**Protein levels in human MDA-MB-231 breast cancer cells after palbociclib treatment, with and without serum withdrawal (rows 1–96 of 2307)**

MDA-MB-231 is a triple-negative breast cancer cell line. These cells were treated with the CDK4/6 inhibitor palbociclib for one or seven days, or with solvent (DMSO) as a control. Palbociclib blocks Rb phosphorylation, so cells arrest in G1, and prolonged exposure can drive a senescence-like state. In the serum-starved groups the medium was replaced with serum-free medium for the final 24 hours, as is done when collecting secreted proteins.

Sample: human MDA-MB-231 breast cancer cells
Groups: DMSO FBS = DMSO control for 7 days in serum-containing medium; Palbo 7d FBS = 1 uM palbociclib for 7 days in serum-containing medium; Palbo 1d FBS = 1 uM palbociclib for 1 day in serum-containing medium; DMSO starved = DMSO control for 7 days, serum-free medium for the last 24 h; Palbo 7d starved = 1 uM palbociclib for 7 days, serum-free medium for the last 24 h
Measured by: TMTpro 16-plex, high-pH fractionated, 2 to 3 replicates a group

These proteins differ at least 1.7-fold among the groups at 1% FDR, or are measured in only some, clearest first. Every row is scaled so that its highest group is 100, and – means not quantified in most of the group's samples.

ICAM1 (Intercellular adhesion molecule 1): DMSO FBS = 13, Palbo 7d FBS = 100, Palbo 1d FBS = 8, DMSO starved = 11, Palbo 7d starved = 66; RRM2 (Ribonucleoside-diphosphate reductase subunit M2): DMSO FBS = 100, Palbo 7d FBS = 24, Palbo 1d FBS = 10, DMSO starved = 69, Palbo 7d starved = 15; IL1B (Interleukin-1 beta): DMSO FBS = 15, Palbo 7d FBS = 100, Palbo 1d FBS = 9, DMSO starved = 13, Palbo 7d starved = 45; GMNN (Geminin): DMSO FBS = 100, Palbo 7d FBS = 17, Palbo 1d FBS = 11, DMSO starved = 78, Palbo 7d starved = 14; NMES1 (Normal mucosa of esophagus-specific gene 1 protein): DMSO FBS = 14, Palbo 7d FBS = 100, Palbo 1d FBS = 11, DMSO starved = 14, Palbo 7d starved = 81; CYP1B1 (Cytochrome P450 1B1): DMSO FBS = 15, Palbo 7d FBS = 24, Palbo 1d FBS = 13, DMSO starved = 41, Palbo 7d starved = 100; ATAD2 (ATPase family AAA domain-containing protein 2): DMSO FBS = 100, Palbo 7d FBS = 13, Palbo 1d FBS = 24, DMSO starved = 80, Palbo 7d starved = 14; MFGE8 (Lactadherin): DMSO FBS = 18, Palbo 7d FBS = 100, Palbo 1d FBS = 14, DMSO starved = 20, Palbo 7d starved = 69; CXCL1 (Growth-regulated alpha protein): DMSO FBS = 19, Palbo 7d FBS = 100, Palbo 1d FBS = 11, DMSO starved = 17, Palbo 7d starved = 69; HLA-DRA (HLA class II histocompatibility antigen, DR alpha chain): DMSO FBS = 15, Palbo 7d FBS = 94, Palbo 1d FBS = 13, DMSO starved = 15, Palbo 7d starved = 100; PCLAF (PCNA-associated factor): DMSO FBS = 100, Palbo 7d FBS = 16, Palbo 1d FBS = 14, DMSO starved = 73, Palbo 7d starved = 13; TACSTD2 (Tumor-associated calcium signal transducer 2): DMSO FBS = 13, Palbo 7d FBS = 69, Palbo 1d FBS = 18, DMSO starved = 19, Palbo 7d starved = 100; CDC20 (Cell division cycle protein 20 homolog): DMSO FBS = 100, Palbo 7d FBS = 18, Palbo 1d FBS = 18, DMSO starved = 59, Palbo 7d starved = 15; HELLS (Lymphoid-specific helicase): DMSO FBS = 100, Palbo 7d FBS = 17, Palbo 1d FBS = 26, DMSO starved = 67, Palbo 7d starved = 15; VSIR (V-type immunoglobulin domain-containing suppressor of T-cell activation): DMSO FBS = 14, Palbo 7d FBS = 96, Palbo 1d FBS = 14, DMSO starved = 25, Palbo 7d starved = 100; CPA4 (Carboxypeptidase A4): DMSO FBS = 14, Palbo 7d FBS = 100, Palbo 1d FBS = 15, DMSO starved = 13, Palbo 7d starved = 92; ANLN (Anillin): DMSO FBS = 100, Palbo 7d FBS = 26, Palbo 1d FBS = 17, DMSO starved = 72, Palbo 7d starved = 18.
DHFR (Dihydrofolate reductase): DMSO FBS = 89, Palbo 7d FBS = 17, Palbo 1d FBS = 38, DMSO starved = 100, Palbo 7d starved = 20; SLC37A2 (Glucose-6-phosphate exchanger SLC37A2): DMSO FBS = 16, Palbo 7d FBS = 100, Palbo 1d FBS = 22, DMSO starved = 23, Palbo 7d starved = 97; MKI67 (Proliferation marker protein Ki-67): DMSO FBS = 100, Palbo 7d FBS = 18, Palbo 1d FBS = 20, DMSO starved = 88, Palbo 7d starved = 16; WDR76 (WD repeat-containing protein 76): DMSO FBS = 100, Palbo 7d FBS = 15, Palbo 1d FBS = 15, DMSO starved = 78, Palbo 7d starved = 14; TOP2A (DNA topoisomerase 2-alpha): DMSO FBS = 100, Palbo 7d FBS = 17, Palbo 1d FBS = 16, DMSO starved = 76, Palbo 7d starved = 15; H1-2 (Histone H1.2): DMSO FBS = 100, Palbo 7d FBS = 8, Palbo 1d FBS = 44, DMSO starved = 84, Palbo 7d starved = 12; KNSTRN (Small kinetochore-associated protein): DMSO FBS = 100, Palbo 7d FBS = 18, Palbo 1d FBS = 39, DMSO starved = 69, Palbo 7d starved = 18; HIRIP3 (HIRA-interacting protein 3): DMSO FBS = 99, Palbo 7d FBS = 15, Palbo 1d FBS = 60, DMSO starved = 100, Palbo 7d starved = 20; TK1 (Thymidine kinase, cytosolic): DMSO FBS = 100, Palbo 7d FBS = 28, Palbo 1d FBS = 19, DMSO starved = 83, Palbo 7d starved = 20; PLAT (Tissue-type plasminogen activator): DMSO FBS = 18, Palbo 7d FBS = 100, Palbo 1d FBS = 18, DMSO starved = 23, Palbo 7d starved = 58; NUSAP1 (Nucleolar and spindle-associated protein 1): DMSO FBS = 99, Palbo 7d FBS = 25, Palbo 1d FBS = 16, DMSO starved = 100, Palbo 7d starved = 19; H1-10 (Histone H1.10): DMSO FBS = 71, Palbo 7d FBS = 17, Palbo 1d FBS = 41, DMSO starved = 100, Palbo 7d starved = 20; RRM1 (Ribonucleoside-diphosphate reductase large subunit): DMSO FBS = 100, Palbo 7d FBS = 26, Palbo 1d FBS = 54, DMSO starved = 74, Palbo 7d starved = 19; PTTG1 (Securin): DMSO FBS = 100, Palbo 7d FBS = 19, Palbo 1d FBS = 25, DMSO starved = 70, Palbo 7d starved = 21; TYMS (Thymidylate synthase): DMSO FBS = 100, Palbo 7d FBS = 20, Palbo 1d FBS = 31, DMSO starved = 90, Palbo 7d starved = 21; TPX2 (Targeting protein for Xklp2): DMSO FBS = 100, Palbo 7d FBS = 28, Palbo 1d FBS = 20, DMSO starved = 78, Palbo 7d starved = 21; AGR2 (Anterior gradient protein 2 homolog): DMSO FBS = 19, Palbo 7d FBS = 100, Palbo 1d FBS = 17, DMSO starved = 23, Palbo 7d starved = 90.
HLA-DRB1 (HLA class II histocompatibility antigen, DRB1 beta chain): DMSO FBS = 18, Palbo 7d FBS = 89, Palbo 1d FBS = 16, DMSO starved = 18, Palbo 7d starved = 100; RAD18 (E3 ubiquitin-protein ligase RAD18): DMSO FBS = 100, Palbo 7d FBS = 19, Palbo 1d FBS = 47, DMSO starved = 64, Palbo 7d starved = 20; CDCA8 (Borealin): DMSO FBS = 100, Palbo 7d FBS = 25, Palbo 1d FBS = 19, DMSO starved = 80, Palbo 7d starved = 22; HLA-DMB (HLA class II histocompatibility antigen, DM beta chain): DMSO FBS = 18, Palbo 7d FBS = 89, Palbo 1d FBS = 16, DMSO starved = 22, Palbo 7d starved = 100; UBE2T (Ubiquitin-conjugating enzyme E2 T): DMSO FBS = 100, Palbo 7d FBS = 21, Palbo 1d FBS = 36, DMSO starved = 85, Palbo 7d starved = 21; KIF11 (Kinesin-like protein KIF11): DMSO FBS = 100, Palbo 7d FBS = 24, Palbo 1d FBS = 27, DMSO starved = 76, Palbo 7d starved = 21; FBXO5 (F-box only protein 5): DMSO FBS = 100, Palbo 7d FBS = 31, Palbo 1d FBS = 21, DMSO starved = 87, Palbo 7d starved = 26; ATAD5 (ATPase family AAA domain-containing protein 5): DMSO FBS = 100, Palbo 7d FBS = 21, Palbo 1d FBS = 35, DMSO starved = 77, Palbo 7d starved = 18; MMP1 (Interstitial collagenase): DMSO FBS = 24, Palbo 7d FBS = 100, Palbo 1d FBS = 20, DMSO starved = 22, Palbo 7d starved = 89; PLIN2 (Perilipin-2): DMSO FBS = 40, Palbo 7d FBS = 100, Palbo 1d FBS = 34, DMSO starved = 19, Palbo 7d starved = 72; MIS18A (Protein Mis18-alpha): DMSO FBS = 100, Palbo 7d FBS = 22, Palbo 1d FBS = 38, DMSO starved = 73, Palbo 7d starved = 22; LIPA (Lysosomal acid lipase/cholesteryl ester hydrolase): DMSO FBS = 22, Palbo 7d FBS = 92, Palbo 1d FBS = 28, DMSO starved = 26, Palbo 7d starved = 100; SDC3 (Syndecan-3): DMSO FBS = 19, Palbo 7d FBS = 100, Palbo 1d FBS = 21, DMSO starved = 29, Palbo 7d starved = 66; PBK (Lymphokine-activated killer T-cell-originated protein kinase): DMSO FBS = 100, Palbo 7d FBS = 22, Palbo 1d FBS = 30, DMSO starved = 76, Palbo 7d starved = 22; GM2A (Ganglioside GM2 activator): DMSO FBS = 21, Palbo 7d FBS = 91, Palbo 1d FBS = 26, DMSO starved = 23, Palbo 7d starved = 100; CCNB1 (G2/mitotic-specific cyclin-B1): DMSO FBS = 100, Palbo 7d FBS = 29, Palbo 1d FBS = 20, DMSO starved = 70, Palbo 7d starved = 22; CDCA3 (Cell division cycle-associated protein 3): DMSO FBS = 100, Palbo 7d FBS = 22, Palbo 1d FBS = 21, DMSO starved = 64, Palbo 7d starved = 18.
NDFIP2 (NEDD4 family-interacting protein 2): DMSO FBS = 26, Palbo 7d FBS = 100, Palbo 1d FBS = 19, DMSO starved = 26, Palbo 7d starved = 45; UBE2S (Ubiquitin-conjugating enzyme E2 S): DMSO FBS = 100, Palbo 7d FBS = 23, Palbo 1d FBS = 28, DMSO starved = 67, Palbo 7d starved = 21; PRIM1 (DNA primase small subunit): DMSO FBS = 100, Palbo 7d FBS = 22, Palbo 1d FBS = 42, DMSO starved = 90, Palbo 7d starved = 23; BIRC5 (Baculoviral IAP repeat-containing protein 5): DMSO FBS = 100, Palbo 7d FBS = 28, Palbo 1d FBS = 21, DMSO starved = 84, Palbo 7d starved = 24; EXO1 (Exonuclease 1): DMSO FBS = 100, Palbo 7d FBS = 28, Palbo 1d FBS = 25, DMSO starved = 76, Palbo 7d starved = 21; ALPP (Alkaline phosphatase, placental type): DMSO FBS = 20, Palbo 7d FBS = 84, Palbo 1d FBS = 18, DMSO starved = 30, Palbo 7d starved = 100; CKAP2 (Cytoskeleton-associated protein 2): DMSO FBS = 100, Palbo 7d FBS = 36, Palbo 1d FBS = 21, DMSO starved = 82, Palbo 7d starved = 25; C4A (Complement C4-A): DMSO FBS = 20, Palbo 7d FBS = 100, Palbo 1d FBS = 10, DMSO starved = 12, Palbo 7d starved = 23; ARG2 (Arginase-2, mitochondrial): DMSO FBS = 100, Palbo 7d FBS = 19, Palbo 1d FBS = 81, DMSO starved = 83, Palbo 7d starved = 22; DUT (Deoxyuridine 5'-triphosphate nucleotidohydrolase, mitochondrial): DMSO FBS = 100, Palbo 7d FBS = 12, Palbo 1d FBS = 57, DMSO starved = 85, Palbo 7d starved = 17; ADGRF5 (Adhesion G protein-coupled receptor F5): DMSO FBS = 23, Palbo 7d FBS = 100, Palbo 1d FBS = 21, DMSO starved = 27, Palbo 7d starved = 82; ALKBH2 (DNA oxidative demethylase ALKBH2): DMSO FBS = 100, Palbo 7d FBS = 22, Palbo 1d FBS = 91, DMSO starved = 83, Palbo 7d starved = 22; IFIT2 (Interferon-induced protein with tetratricopeptide repeats 2): DMSO FBS = 17, Palbo 7d FBS = 100, Palbo 1d FBS = 18, DMSO starved = 22, Palbo 7d starved = 90; SDC4 (Syndecan-4): DMSO FBS = 31, Palbo 7d FBS = 100, Palbo 1d FBS = 19, DMSO starved = 28, Palbo 7d starved = 46; CGGBP1 (CGG triplet repeat-binding protein 1): DMSO FBS = 91, Palbo 7d FBS = 24, Palbo 1d FBS = 59, DMSO starved = 100, Palbo 7d starved = 28; GAS6 (Growth arrest-specific protein 6): DMSO FBS = 24, Palbo 7d FBS = 100, Palbo 1d FBS = 25, DMSO starved = 21, Palbo 7d starved = 94; EVI2A (Protein EVI2A): DMSO FBS = 100, Palbo 7d FBS = 20, Palbo 1d FBS = 64, DMSO starved = 82, Palbo 7d starved = 20.
CCNE2 (G1/S-specific cyclin-E2): DMSO FBS = 93, Palbo 7d FBS = 30, Palbo 1d FBS = 21, DMSO starved = 100, Palbo 7d starved = 24; SKA3 (Spindle and kinetochore-associated protein 3): DMSO FBS = 100, Palbo 7d FBS = 25, Palbo 1d FBS = 34, DMSO starved = 69, Palbo 7d starved = 23; ZWINT (Outer kinetochore KNL1 complex subunit ZWINT): DMSO FBS = 100, Palbo 7d FBS = 30, Palbo 1d FBS = 26, DMSO starved = 71, Palbo 7d starved = 24; DNMT1 (DNA (cytosine-5)-methyltransferase 1): DMSO FBS = 100, Palbo 7d FBS = 23, Palbo 1d FBS = 57, DMSO starved = 78, Palbo 7d starved = 23; POFUT2 (GDP-fucose protein O-fucosyltransferase 2): DMSO FBS = 27, Palbo 7d FBS = 100, Palbo 1d FBS = 23, DMSO starved = 26, Palbo 7d starved = 99; GINM1 (Glycoprotein integral membrane protein 1): DMSO FBS = 32, Palbo 7d FBS = 100, Palbo 1d FBS = 20, DMSO starved = 33, Palbo 7d starved = 67; ZC3H8 (Zinc finger CCCH domain-containing protein 8): DMSO FBS = 100, Palbo 7d FBS = 23, Palbo 1d FBS = 73, DMSO starved = 75, Palbo 7d starved = 25; THBD (Thrombomodulin): DMSO FBS = 25, Palbo 7d FBS = 100, Palbo 1d FBS = 25, DMSO starved = 28, Palbo 7d starved = 79; IFRD1 (Interferon-related developmental regulator 1): DMSO FBS = 100, Palbo 7d FBS = 21, Palbo 1d FBS = 50, DMSO starved = 40, Palbo 7d starved = 20; RPL22L1 (Ribosomal protein eL22-like): DMSO FBS = 100, Palbo 7d FBS = 22, Palbo 1d FBS = 84, DMSO starved = 67, Palbo 7d starved = 25; ZNF146 (Zinc finger protein OZF): DMSO FBS = 100, Palbo 7d FBS = 22, Palbo 1d FBS = 59, DMSO starved = 68, Palbo 7d starved = 25; ITM2B (Integral membrane protein 2B): DMSO FBS = 27, Palbo 7d FBS = 100, Palbo 1d FBS = 21, DMSO starved = 32, Palbo 7d starved = 62; PRC1 (Protein regulator of cytokinesis 1): DMSO FBS = 100, Palbo 7d FBS = 33, Palbo 1d FBS = 26, DMSO starved = 80, Palbo 7d starved = 23; CLIC3 (Chloride intracellular channel protein 3): DMSO FBS = 22, Palbo 7d FBS = 81, Palbo 1d FBS = 26, DMSO starved = 28, Palbo 7d starved = 100; NNMT (Nicotinamide N-methyltransferase): DMSO FBS = 22, Palbo 7d FBS = 80, Palbo 1d FBS = 21, DMSO starved = 25, Palbo 7d starved = 100; AURKA (Aurora kinase A): DMSO FBS = 100, Palbo 7d FBS = 35, Palbo 1d FBS = 24, DMSO starved = 74, Palbo 7d starved = 26; HLA-DPA1 (HLA class II histocompatibility antigen, DP alpha 1 chain): DMSO FBS = 23, Palbo 7d FBS = 83, Palbo 1d FBS = 19, DMSO starved = 23, Palbo 7d starved = 100.
INCENP (Inner centromere protein): DMSO FBS = 100, Palbo 7d FBS = 32, Palbo 1d FBS = 21, DMSO starved = 92, Palbo 7d starved = 26; CDC45 (Cell division control protein 45 homolog): DMSO FBS = 100, Palbo 7d FBS = 23, Palbo 1d FBS = 40, DMSO starved = 93, Palbo 7d starved = 25; PTGES (Prostaglandin E synthase): DMSO FBS = 23, Palbo 7d FBS = 100, Palbo 1d FBS = 19, DMSO starved = 37, Palbo 7d starved = 98; MVP (Major vault protein): DMSO FBS = 25, Palbo 7d FBS = 100, Palbo 1d FBS = 34, DMSO starved = 34, Palbo 7d starved = 95; KIF23 (Kinesin-like protein KIF23): DMSO FBS = 100, Palbo 7d FBS = 36, Palbo 1d FBS = 32, DMSO starved = 79, Palbo 7d starved = 25; ACSS2 (Acetyl-coenzyme A synthetase, cytoplasmic): DMSO FBS = 25, Palbo 7d FBS = 100, Palbo 1d FBS = 26, DMSO starved = 39, Palbo 7d starved = 96; TGFBR2 (TGF-beta receptor type-2): DMSO FBS = 31, Palbo 7d FBS = 100, Palbo 1d FBS = 24, DMSO starved = 37, Palbo 7d starved = 56; CLSPN (Claspin): DMSO FBS = 100, Palbo 7d FBS = 29, Palbo 1d FBS = 24, DMSO starved = 82, Palbo 7d starved = 23; KIF4A (Chromosome-associated kinesin KIF4A): DMSO FBS = 100, Palbo 7d FBS = 28, Palbo 1d FBS = 40, DMSO starved = 88, Palbo 7d starved = 26; SSX1 (Protein SSX1): DMSO FBS = 87, Palbo 7d FBS = 23, Palbo 1d FBS = 73, DMSO starved = 100, Palbo 7d starved = 27; NDC80 (Kinetochore protein NDC80 homolog): DMSO FBS = 100, Palbo 7d FBS = 26, Palbo 1d FBS = 41, DMSO starved = 97, Palbo 7d starved = 26.

Markers of proliferation and E2F targets (MKI67, TOP2A, RRM2, GMNN, CDC20, TK1) are highest in both DMSO controls and low after palbociclib, with most already reduced after a single day. Inflammatory and adhesion proteins typical of a senescence-associated secretory phenotype (ICAM1, IL1B, CXCL1, PLAT) and HLA-DRA rise only after seven days of treatment. Histones fall with the arrest.